Title: Plasma lipid species in young and adult male C57BL/6 mice on chow or a 60% fat diet

Blood plasma was taken from male C57BL/6 mice in three groups: young and adult animals on standard chow, and adult animals fed a 60% fat diet for ten weeks. Each mouse was bled after a short fast on three different days, at different times of day. Lipids were extracted from the same plasma aliquot used for metabolite and protein analysis, with an automated methyl tert-butyl ether liquid–liquid extraction, and measured by reversed-phase LC-MS. Lard-based high-fat diets are rich in saturated and omega-6 fat and poor in the omega-3 fatty acids found in chow.

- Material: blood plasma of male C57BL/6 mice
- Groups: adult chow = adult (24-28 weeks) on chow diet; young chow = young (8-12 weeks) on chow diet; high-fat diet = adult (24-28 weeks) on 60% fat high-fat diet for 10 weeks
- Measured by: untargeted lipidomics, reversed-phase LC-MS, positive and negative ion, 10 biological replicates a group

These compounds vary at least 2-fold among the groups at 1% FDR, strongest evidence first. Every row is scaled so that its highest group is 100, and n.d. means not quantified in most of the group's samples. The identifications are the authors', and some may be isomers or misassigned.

Name	adult chow	young chow	high-fat diet
PC 18:0_22:5	6	7	100
SM 18:1;O2/22:5	4	4	100
HexCer 18:1;O2/20:0	8	8	100
SM 17:2;O3/19:0	73	100	7
PC P-16:0_20:5	70	100	9
SM 18:2;O2/24:4	3	3	100
PC 22:5_20:4	4	8	100
LPE 20:5	80	100	10
TG 18:3_20:5_20:5	84	100	3
PC O-16:0_22:4	16	22	100
TG 20:5_20:5_22:6	72	100	6
DG 20:5_20:5	62	100	5
SM 18:1;O2/20:0	16	16	100
LPC 20:5	73	100	15
HexCer 18:0;O3/16:0	16	24	100
LPC 24:4	20	22	100
PE P-18:1_18:3	74	100	9
PC 20:4_14:0	12	15	100
LPC 22:4	20	25	100
SM 18:2;O2/20:0	18	18	100
TG 18:0_18:1_22:4	14	17	100
PC P-18:0_20:3	22	27	100
LPC 22:4/0:0	21	23	100
PC 20:4_15:0	17	22	100
PC 44:10	18	23	100
PC P-18:0_20:4	20	28	100
PC 17:0_20:4	20	18	100
PC 20:3_20:4	14	14	100
LPC 0:0/18:0	24	25	100
SM 17:1;O2/20:0	23	21	100
SM 18:0;O2/20:0	21	24	100
SM 18:2;O2/20:1	7	13	100
PC 18:0_20:3	22	24	100
PE O-18:0/20:4	23	23	100
HexCer 18:0;O3/24:1	29	33	100
PC 16:0_20:4	22	27	100
LPC 20:4	21	22	100
SM 18:1;O2/18:2	23	28	100
PC O-16:0_20:4	29	39	100
SM 18:1;O2/20:1	22	25	100
PC 18:0/18:1	29	42	100
SM 18:0;O3/16:0	28	34	100
PC 20:4_20:2	27	29	100
PC P-16:0_20:3	31	42	100
DG 18:2_20:5	84	100	16
DG 16:0_20:4	29	32	100
SM 18:0;O2/16:0	30	39	100
TG 16:0_18:1_20:1	28	33	100
PC 16:0/18:3	32	36	100
TG 18:0_18:1_20:0	29	35	100
SM 18:1;O2/18:1	24	34	100
TG 14:1_20:5_22:6	84	100	18
SM 18:1;O2/24:6	21	24	100
HexCer 18:1;O2/16:0	37	35	100
TG 18:2_18:3_20:4	94	100	24
TG 16:0_22:6_22:6	65	100	35
PC 18:3_18:2	86	100	36
PC 22:6_18:2	34	33	100
PS 18:3_18:0	52	32	100
PI 16:0_20:3	73	100	46
TG 20:4_20:5_22:6	78	100	36
PC P-16:0_17:1	67	100	43
PC 20:5_18:2	69	100	39
SM 18:1;O2/17:0	31	42	100
Cer 18:0;O3/22:0	33	35	100
LPC 19:1	100	82	40
TG 12:1_16:0_18:2	60	100	34
SM 18:1;O2/18:0	53	36	100
TG 18:1_18:2_22:1	100	90	48

Species carrying arachidonate (20:4) or 22:4 and 22:5 chains, including many phosphatidylcholines and lysophosphatidylcholines, reach their highest levels on the high-fat diet. Species with eicosapentaenoate (20:5) chains, such as LPC 20:5, LPE 20:5 and several 20:5-containing triglycerides and diglycerides, run low in that group. This fits a shift in fatty-acid supply away from the omega-3 fats of chow toward omega-6 arachidonate.